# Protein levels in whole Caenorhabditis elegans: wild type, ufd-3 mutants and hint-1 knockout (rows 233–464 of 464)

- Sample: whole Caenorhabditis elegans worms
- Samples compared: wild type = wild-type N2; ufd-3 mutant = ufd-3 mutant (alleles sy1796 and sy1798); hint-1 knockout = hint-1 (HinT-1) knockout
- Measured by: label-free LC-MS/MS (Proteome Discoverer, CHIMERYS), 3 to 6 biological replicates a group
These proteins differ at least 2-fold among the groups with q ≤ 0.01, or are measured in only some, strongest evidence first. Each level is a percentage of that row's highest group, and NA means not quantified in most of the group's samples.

| symbol | accession | description | wild type | ufd-3 mutant | hint-1 knockout |
| --- | --- | --- | --- | --- | --- |
| his-24 | P10771 | Histone 24 | 51 | 100 | 40 |
| die-1 | A0A131MCL4 | C2H2-type domain-containing protein | 39 | 100 | 26 |
| R05D3.6 | P34539 | Putative ATP synthase subunit epsilon, mitochondrial | 95 | 42 | 100 |
| CELE_F57B7.2 | B6EU60 | SCP domain-containing protein | 100 | 91 | 32 |
| CELE_Y49A10A.2 | Q0KHC1 | Uncharacterized protein | 49 | 100 | 30 |
| ilys-5 | Q19698 | lysozyme | 69 | 41 | 100 |
| nhl-3 | H2L0K3 | B box-type domain-containing protein | NA | 100 | 36 |
| CELE_Y50D4A.1 | G4S703 | Fanconi-associated nuclease | 81 | 39 | 100 |
| CELE_T07D3.9 | O16725 | HotDog ACOT-type domain-containing protein | 100 | 46 | 97 |
| cah-3 | Q27504 | Putative carbonic anhydrase 3 | 58 | 40 | 100 |
| eat-5 | Q27295 | Innexin eat-5 | 48 | 100 | 36 |
| pkn-1 | A0A4V0ILM7 | protein kinase C | 39 | 100 | 50 |
| mnp-1 | P46557 | Matrix non-peptidase homolog 1 | 30 | 100 | 27 |
| pri-2 | O02334 | DNA primase large subunit | 92 | 100 | 26 |
| CELE_F14H3.6 | O45367 | Non-structural maintenance of chromosomes element 4 | 37 | 100 | 43 |
| CELE_F42A10.7 | Q20312 | ML domain-containing protein | 80 | 40 | 100 |
| CELE_T12G3.2 | Q22435 | Protein kinase domain-containing protein | 37 | 100 | 45 |
| ttr-14 | Q22192 | TransThyretin-Related family domain | 68 | 33 | 100 |
| ugt-12 | O01614 | glucuronosyltransferase | 81 | 45 | 100 |
| hcp-4 | G5EDA3 | CENP-C-like protein HCP-4 | 48 | 100 | 38 |
| eppl-1 | P91408 | Ethanolamine-phosphate phospho-lyase homolog 1 | 90 | 40 | 100 |
| CELE_F35E12.6 | O02358 | CUB_2 domain-containing protein | 50 | 26 | 100 |
| snt-3 | Q965S5 | SyNapTotagmin | 58 | 100 | 33 |
| clec-91 | Q94417 | C-type lectin domain-containing protein 91 | 42 | 100 | 54 |
| grl-7 | Q52GX6 | Ground-like domain-containing protein | 48 | 100 | 39 |
| fbxc-50 | O16541 | F-box C protein | 100 | 35 | 36 |
| pho-13 | Q19175 | Intestinal acid PHOsphatase | 100 | 38 | 76 |
| clc-6 | O45669 | CLaudin-like in Caenorhabditis | 50 | 100 | 30 |
| C41G11.1 | Q3Y403 | Metallophos domain-containing protein | 59 | 28 | 100 |
| C05C10.2 | Q95ZZ3 | AAA_12 domain-containing protein | 74 | 100 | 27 |
| gpx-3 | Q95003 | Glutathione peroxidase 3 | 48 | 100 | 43 |
| mog-1 | P34498 | Probable pre-mRNA-splicing factor ATP-dependent RNA helicase mog-1 | 42 | 100 | 64 |
| dct-16 | Q9XX57 | DAF-16/FOXO Controlled, germline Tumor affecting | 73 | 46 | 100 |
| ing-3 | Q9XWJ8 | Inhibitor of growth protein | 100 | 83 | 32 |
| rnh-2 | Q9U6P6 | Ribonuclease H2 subunit A | 41 | 100 | 47 |
| msd-2 | G5EEJ7 | MSP domain-containing protein | 64 | 35 | 100 |
| rsp-7 | O01159 | Probable splicing factor, arginine/serine-rich 7 | 31 | 100 | 32 |
| vha-10 | P91303 | Probable V-type proton ATPase subunit G | 72 | 40 | 100 |
| gck-4 | O17566 | Protein kinase domain-containing protein | 39 | 100 | 28 |
| rpl-37A | Q9U2A8 | Large ribosomal subunit protein eL43 | 59 | 37 | 100 |
| atg-9 | Q9TXN6 | Autophagy-related protein 9 | 75 | 100 | 33 |
| ZK643.5 | P30651 | Uncharacterized protein ZK643.5 | 37 | 100 | 60 |
| mrpl-34 | O02220 | L51_S25_CI-B8 domain-containing protein | 88 | 41 | 100 |
| soap-1 | O01485 | Sorting Of Apical Proteins | 31 | 100 | 56 |
| C18A11.1 | Q18070 | FBA_2 domain-containing protein | 35 | 100 | 55 |
| CELE_F28H7.3 | Q19891 | Lipase_3 domain-containing protein | 100 | 38 | 83 |
| ccep-97 | O16366 | CEntrosomal Protein | 75 | 100 | 39 |
| CELE_F18A11.2 | O01324 | CRAL-TRIO domain-containing protein | 61 | 100 | 35 |
| moag-4 | Q9BKU8 | Modifier of protein aggregation 4 | 100 | 34 | 84 |
| hmg-4 | P41848 | FACT complex subunit SSRP1-A | 48 | 100 | 61 |
| C39B5.5 | C2BR91 | Cystatin | 63 | 37 | 100 |
| nep-1 | Q18673 | Neprilysin-1 | 49 | 100 | 52 |
| ubc-1 | P52478 | Ubiquitin-conjugating enzyme E2 1 | 51 | 100 | 33 |
| tmem-131 | Q18264 | Transmembrane protein 131 homolog | 40 | 100 | 48 |
| crn-1 | Q9N3T2 | Flap endonuclease 1 | 67 | 100 | 41 |
| C06B8.2 | G5ECJ3 | Nucleotid_trans domain-containing protein | 30 | 100 | NA |
| inx-2 | Q9U3K5 | Innexin-2 | 55 | 100 | 39 |
| lpr-5 | Q23163 | LiPocalin-Related protein | 42 | 100 | 60 |
| C39D10.8 | Q95QR7 | DUF4440 domain-containing protein | 78 | 48 | 100 |
| ptc-3 | H2L0G5 | Protein patched homolog 3 | 55 | 100 | 43 |
| nova-1 | A0A4V0ILI5 | KH domain-containing protein | 62 | 100 | 47 |
| zer-1 | Q2WF59 | Zyg eleven-related protein 1 | NA | 100 | 41 |
| swsn-7 | Q09441 | SWI/SNF chromatin remodeling complex subunit swsn-7 | 53 | 100 | 37 |
| CELE_F40G12.11 | G5EET4 | Glutamic acid-rich protein | 42 | 100 | 51 |
| CELE_Y47G6A.33 | A5A8P5 | C-type LECtin | 85 | 44 | 100 |
| hil-3 | Q19743 | Histone H1.3 | 37 | 100 | 45 |
| nucl-1 | O45181 | Nucleolin homolog 1 | 83 | 43 | 100 |
| grp-1 | P34512 | GTP exchange factor for ARFs 1 | 43 | 100 | 56 |
| smg-8 | O62301 | Nonsense-mediated mRNA decay factor SMG8 | 78 | 33 | 100 |
| cec-5 | Q19973 | Chromo domain-containing protein | 58 | 100 | 49 |
| pgp-2 | G5EDF9 | ABC transporter PGP-2 | 87 | 47 | 100 |
| cpz-2 | P92005 | cathepsin X | 100 | 41 | 73 |
| rpc-11 | Q9N4B7 | DNA-directed RNA polymerase subunit | 73 | 38 | 100 |
| CELE_T27E7.1 | O45855 | Secreted protein | 80 | 38 | 100 |
| CELE_Y87G2A.1 | Q9U1Q6 | Uncharacterized protein | 64 | 100 | 37 |
| pho-1 | Q19076 | Intestinal acid phosphatase | 100 | 43 | 99 |
| ppm-1.d | Q95XK4 | PPM-type phosphatase domain-containing protein | 53 | 100 | 35 |
| pis-1 | Q9U370 | PIS (Pax-2, IA-1/6, Smad-2 interacting protein) homolog | 36 | 100 | 48 |
| ceh-38 | A0A1X7RBM0 | One cut domain family member | 44 | 100 | 35 |
| aagr-1 | Q19004 | P-type domain-containing protein | 100 | 46 | 80 |
| F25B5.3 | Q09315 | Putative cytosolic 5'-nucleotidase 3 | 74 | 40 | 100 |
| bath-40 | Q9NF14 | BTB and MATH domain-containing protein 40 | 48 | 100 | 42 |
| CELE_D1054.10 | Q18943 | DUF1525 domain-containing protein | 61 | 100 | 50 |
| col-19 | P18835 | Cuticle collagen 19 | 54 | 100 | 50 |
| CELE_F10E7.5 | Q19302 | Ribosome assembly factor mrt4 | 89 | 46 | 100 |
| znf-593 | Q9U239 | Zinc finger protein 593 homolog | 100 | 41 | 100 |
| F21D5.5 | Q19683 | Uncharacterized protein F21D5.5 | 100 | 53 | 39 |
| sto-1 | Q19200 | Stomatin-1 | 60 | 100 | 50 |
| CELE_R07E3.6 | Q21811 | Prion-like-(Q/N-rich)-domain-bearing protein | 46 | 100 | 41 |
| nsph-3.2 | Q17633 | Nematode Specific Peptide family | 90 | 46 | 100 |
| gpx-7 | A8WFK6 | Glutathione peroxidase | 100 | 32 | 79 |
| CELE_F13C5.2 | O76561 | Bromo domain-containing protein | 41 | 100 | 42 |
| gst-16 | Q93698 | Glutathione S-Transferase | 50 | 100 | 38 |
| CELE_K10C3.4 | O45665 | Transmembrane protein 98 | 37 | 100 | NA |
| taco-1 | Q965T4 | Translational Activator of Cytochrome c Oxidase | 100 | 60 | 35 |
| cdc-6 | P91155 | Cell division control protein | 36 | 100 | 38 |
| pcn-1 | O02115 | Proliferating cell nuclear antigen | 70 | 100 | 42 |
| CELE_T07A9.15 | A2V8C7 | Cytochrome c oxidase assembly protein COX14 | 100 | 90 | 38 |
| ptr-24 | B6VQ56 | SSD domain-containing protein | 91 | 48 | 100 |
| lin-5 | P45970 | Spindle apparatus protein lin-5 | 35 | 65 | 100 |
| pcf-11 | Q09345 | Polyadenylation and cleavage factor homolog 11 | 68 | 100 | 50 |
| hoe-1 | O44476 | Zinc phosphodiesterase ELAC protein 2 homolog | 73 | 48 | 100 |
| CELE_R02F2.7 | Q21649 | Myb-binding protein 1A-like protein | 100 | 36 | 41 |
| mdt-17 | Q9NAL4 | Mediator of RNA polymerase II transcription subunit 17 | 94 | 100 | 43 |
| CELE_F59E12.9 | O01900 | TFIIS-type domain-containing protein | 81 | 100 | 33 |
| C06C3.4 | Q17717 | Secreted protein | 44 | 100 | 51 |
| col-14 | P18834 | Cuticle collagen 14 | 76 | 100 | 44 |
| ltah-1.2 | O44183 | Leuk-A4-hydro_C domain-containing protein | 82 | 47 | 100 |
| saeg-1 | Q20733 | Suppressor of activated egl-4 protein 1 | 78 | 100 | 46 |
| memo-1 | A0A1T5HUL2 | Protein memo-1 homolog | 42 | 100 | 39 |
| lys-8 | Q09975 | LYSozyme | 100 | 37 | 39 |
| rig-4 | Q9N3X8 | Protein sidekick homolog | 97 | 47 | 100 |
| tres-1 | H2KZ16 | TRESlin (TRESLIN) homolog | NA | 100 | 39 |
| C27B7.9 | Q7YTR9 | INSulin related | 48 | 100 | 46 |
| cyp-34a8 | O44658 | CYtochrome P450 family | 100 | 37 | 96 |
| CELE_Y110A7A.9 | H2KZ40 | WD_REPEATS_REGION domain-containing protein | 100 | 81 | 35 |
| CELE_Y37H2A.14 | A5PEY0 | Transmembrane protein | 37 | 100 | 36 |
| CELE_Y48G1BR.1 | Q9N3P6 | SEA domain-containing protein | 40 | 100 | 49 |
| spr-5 | Q9XWP6 | Lysine-specific histone demethylase 1 | 51 | 100 | 43 |
| sma-9 | Q7JM44 | Transcription factor sma-9 | 49 | 100 | 43 |
| gad-1 | O16519 | Gastrulation defective protein 1 | 64 | 100 | 47 |
| nprl-2 | W6RQZ3 | Nitrogen Permease Regulator Like homolog | 46 | 100 | 35 |
| R09E10.5 | Q21874 | Uncharacterized protein R09E10.5 | 51 | 100 | 48 |
| prmt-7 | Q9XW42 | Protein arginine N-methyltransferase 7 | 80 | 46 | 100 |
| CELE_Y65A5A.2 | D3KFX0 | Glycoprotein | 100 | 41 | 94 |
| unc-61 | Q8I4C9 | Septin-type G domain-containing protein | 60 | 100 | 49 |
| mak-2 | Q965G5 | MAP kinase-activated protein kinase mak-2 | 82 | 100 | 39 |
| CELE_K05C4.7 | Q9XUU5 | Armadillo repeat-containing protein 1 | 51 | 100 | 46 |
| cgp-1 | Q18905 | GTP-binding protein cgp-1 | 100 | 90 | 43 |
| miz-1 | Q21970 | SP-RING-type domain-containing protein | 82 | 100 | 41 |
| ztf-18 | B9ZSG9 | C2H2-type domain-containing protein | NA | 100 | 39 |
| clec-10 | O16660 | C-type LECtin | 100 | 37 | 76 |
| morc-1 | Q23243 | ATPase morc-1 | 39 | 58 | 100 |
| CELE_R10E4.1 | Q21899 | BTB domain-containing protein | 59 | 100 | 50 |
| psr-1 | U4PBL8 | JmjC domain-containing protein | 45 | 100 | 59 |
| F54C8.6 | P34444 | Uncharacterized protein F54C8.6 | 43 | 100 | 40 |
| hcp-3 | P34470 | Histone H3-like centromeric protein hcp-3 | NA | 100 | 39 |
| grd-5 | O16462 | Ground-like domain-containing protein | 100 | 43 | 64 |
| nhr-47 | Q17370 | Nuclear hormone receptor family member nhr-47 | 43 | 100 | 45 |
| pqn-41 | C7IVR4 | Polyglutamine-repeat protein pqn-41 | 44 | 100 | 40 |
| C08B6.11 | Q8MQE5 | Uncharacterized protein | 61 | 38 | 100 |
| syx-2 | Q20574 | Putative syntaxin-2 | 60 | 100 | 46 |
| srp-2 | O17365 | SERPIN domain-containing protein | 90 | 44 | 100 |
| swsn-9 | Q17581 | Bromo domain-containing protein | 53 | 100 | 47 |
| CELE_F56D5.6 | Q20881 | FK506-binding protein 5-like | 100 | 41 | 54 |
| cogc-3 | Q6AW08 | Conserved oligomeric Golgi complex subunit 3 | 49 | 59 | 100 |
| CELE_H28G03.2 | H2L0D2 | WW domain-binding protein 11 | 100 | 43 | 41 |
| aph-2 | Q23316 | Nicastrin | 47 | 100 | 83 |
| CELE_F54D11.4 | A0A486WXG9 | DEK_C domain-containing protein | 81 | 100 | 40 |
| hil-5 | O01833 | Histone H1.5 | 51 | 41 | 100 |
| crml-1 | Q21301 | Carm_PH domain-containing protein | 71 | 100 | 47 |
| phf-10 | Q2A950 | PHD finger protein 10 | 47 | 100 | 67 |
| grd-13 | Q7Z2A9 | GRounDhog (Hedgehog-like family) | 98 | 38 | 100 |
| rde-10 | Q9N3S2 | RNA interference defective protein 10 | 40 | 100 | 48 |
| kin-18 | P46549 | Serine/threonine-protein kinase SULU | 100 | 99 | 41 |
| tftc-5 | Q22093 | Transcription Factor ThreeC subunit (GTF3C homolog) | 43 | 100 | 45 |
| oac-46 | Q94056 | Acyl_transf_3 domain-containing protein | 61 | 100 | 47 |
| aat-3 | A0A0K3AVL7 | Amino Acid Transporter | 50 | 100 | 47 |
| dur-1 | Q7JLY3 | Dauer Up-Regulated | 70 | 100 | 44 |
| egg-3 | Q20402 | Protein tyrosine phosphatase-like protein egg-3 | 51 | 100 | 42 |
| let-504 | Q966L6 | Nkap_C domain-containing protein | 45 | 100 | 59 |
| ztf-4 | Q9TZI2 | RRM domain-containing protein | 40 | 100 | 70 |
| T01G9.2 | P34692 | PHAF1 protein T01G9.2 | 57 | 100 | 49 |
| ubc-3 | Q95XN7 | UBC core domain-containing protein | 43 | 100 | 51 |
| CELE_F13D11.4 | Q19391 | 3Beta_HSD domain-containing protein | 68 | 100 | 42 |
| col-175 | Q18480 | Col_cuticle_N domain-containing protein | 100 | 40 | 57 |
| igdb-2 | O18023 | Ig-like and fibronectin type-III domain-containing protein 2 | 48 | 100 | 47 |
| prp-40 | P34600 | WW domain-containing protein ZK1098.1 | 48 | 100 | 50 |
| T19C3.5 | Q10011 | Uncharacterized protein T19C3.5 | 42 | 100 | 47 |
| pqn-70 | Q7JLH5 | Prion-like-(Q/N-rich)-domain-bearing protein | 72 | 100 | 39 |
| dnj-10 | Q8TA83 | DnaJ homolog dnj-10 | 82 | 48 | 100 |
| rnp-8 | O61711 | RRM domain-containing protein | 84 | 45 | 100 |
| cnp-2 | Q9U2D6 | Calcineurin-interacting protein 2 | 70 | 49 | 100 |
| scyl-1 | Q23215 | SCY1 Like pseudokinase | 59 | 41 | 100 |
| CELE_Y45F10A.7 | O62456 | DEP domain-containing protein | 46 | 100 | 62 |
| dgk-2 | H2KYI9 | Diacylglycerol kinase | 65 | 100 | 43 |
| ego-2 | H8ESG1 | BRO1 domain-containing protein | 100 | 73 | 41 |
| CELE_F02E8.4 | Q19122 | Non-specific serine/threonine protein kinase | 86 | 42 | 100 |
| F25B5.6 | Q09509 | Putative folylpolyglutamate synthase | 90 | 48 | 100 |
| ppt-1 | Q20390 | Palmitoyl-protein thioesterase 1 | 52 | 100 | 49 |
| rig-3 | Q18806 | Neuronal immunoglobulin domain-containing protein rig-3 | 69 | 100 | 42 |
| pes-4 | Q95Y67 | Patterned Expression Site | 53 | 100 | 42 |
| lin-23 | A0A0K3AUM4 | F-box domain-containing protein | 46 | 100 | 47 |
| rbm-25 | H2L2D0 | PWI domain-containing protein | 49 | 100 | 51 |
| B0041.8 | Q95R19 | Plus3 domain-containing protein | 50 | 100 | 44 |
| ttll-4 | Q09647 | Tubulin polyglutamylase ttll-4 | 59 | 100 | 42 |
| B0222.5 | Q17457 | Kunitz/Bovine pancreatic trypsin inhibitor domain protein | 83 | 43 | 100 |
| CELE_F55B11.2 | O17891 | DUF19 domain-containing protein | 100 | 50 | 78 |
| CELE_T07F8.4 | P91437 | ELM2 domain-containing protein | 55 | 100 | 42 |
| CELE_H42K12.3 | O17347 | PAN domain protein | 43 | 100 | 44 |
| cdr-4 | G5EDZ7 | CaDmium Responsive | 43 | 100 | 99 |
| skr-8 | G5ECY4 | Skp1-related protein | 100 | 46 | NA |
| B0432.7 | A0A0K3AQW3 | Protein CIP2A | 100 | 43 | NA |
| CELE_F46H5.2 | Q20490 | Protein kinase domain-containing protein | 47 | 44 | 100 |
| CELE_Y62H9A.3 | Q9XWT5 | Candidate secreted effector protein | 100 | 44 | 80 |
| sqv-1 | G5EF65 | UDP-glucuronate decarboxylase | 67 | 100 | 43 |
| trx-2 | Q17424 | Probable thioredoxin-2 | 65 | 100 | 44 |
| CELE_Y71H2AM.1 | Q9BL28 | Probable tRNA N6-adenosine threonylcarbamoyltransferase | 100 | 99 | 49 |
| lpd-2 | Q8IG68 | LiPid Depleted | 100 | 49 | 96 |
| set-10 | Q9XV44 | MYND-type domain-containing protein | 42 | 100 | 61 |
| coh-1 | A0A131MBD0 | Rad21_Rec8 domain-containing protein | 45 | 100 | 52 |
| ZK512.7 | P34645 | Uncharacterized protein ZK512.7 | 100 | 46 | 73 |
| nhr-46 | Q95QR2 | Nuclear Hormone Receptor family | 61 | 100 | 47 |
| CELE_F33H1.4 | Q19991 | C2H2-type domain-containing protein | NA | 100 | 44 |
| C31H5.6 | B3WFZ3 | BAAT/acyl-CoA thioester hydrolase protein | 77 | 49 | 100 |
| sur-2 | Q10669 | Mediator of RNA polymerase II transcription subunit 23 | 45 | 56 | 100 |
| C39E9.8 | Q18541 | DUF19 domain-containing protein | 62 | 47 | 100 |
| cla-1 | W6RTA4 | Protein clarinet | 44 | 100 | NA |
| CELE_Y69A2AR.1 | Q95XG1 | Brix domain-containing protein | 49 | 100 | 61 |
| CELE_K11G12.6 | Q2L6Y0 | Lipase maturation factor | 56 | 100 | 44 |
| CELE_H04M03.3 | Q9TYR0 | NAD(P)-binding protein | 74 | 100 | 49 |
| C33F10.12 | Q18390 | Phosphate carrier protein, mitochondrial | 94 | 47 | 100 |
| syp-2 | O76388 | Biogenesis of lysosome-related organelles complex 1 subunit 1 | 100 | 45 | 69 |
| mdt-30 | P34428 | Glutamine/asparagine-rich protein mdt-30 | 63 | 100 | 50 |
| spe-15 | Q9TZI9 | Myosin motor domain-containing protein | 75 | 100 | 49 |
| CELE_F23F1.10 | Q7KQ33 | Reverse transcriptase domain-containing protein | 48 | 100 | 71 |
| sqst-1 | Q22436 | SeQueSTosome related | 46 | 100 | 51 |
| arf-1.1 | Q94231 | ADP-ribosylation factor 1-like 1 | 45 | 100 | 55 |
| CELE_Y55F3BR.6 | A0A1I6CMC9 | SHSP domain-containing protein | 99 | 45 | 100 |
| rad-26 | Q18241 | Helicase ARIP4 | 97 | 100 | 45 |
| sor-1 | P34619 | Sop-2-related protein 1 | 49 | 100 | NA |
| CELE_Y79H2A.3 | Q9U1R8 | C2H2-type domain-containing protein | 49 | 100 | 58 |
| CELE_F09C8.1 | O01300 | Lipase_GDSL domain-containing protein | 71 | 100 | 46 |
| imp-3 | A0A0K3AUD2 | IntraMembrane Protease (IMPAS) family | 46 | 100 | 73 |
| lpr-4 | Q23164 | LiPocalin-Related protein | 65 | 100 | 48 |
| best-17 | Q22566 | Bestrophin homolog 17 | 100 | 46 | NA |
| dph-2 | Q09454 | 2-(3-amino-3-carboxypropyl)histidine synthase subunit 2 | 100 | 49 | 100 |
| CELE_T15B7.1 | Q5ZR75 | Fibrinogen C-terminal domain-containing protein | 100 | 49 | 86 |
| tasp-1 | G5EF83 | TASPase homolog | 59 | 100 | 47 |
| apd-3 | O16637 | AP-3 complex subunit delta | 49 | 100 | 56 |
| nhr-70 | G5EEL3 | Nuclear Hormone Receptor family | 52 | 100 | 49 |
| wsp-1 | Q17795 | WASP (Actin cytoskeleton modulator) homolog | 67 | 100 | 50 |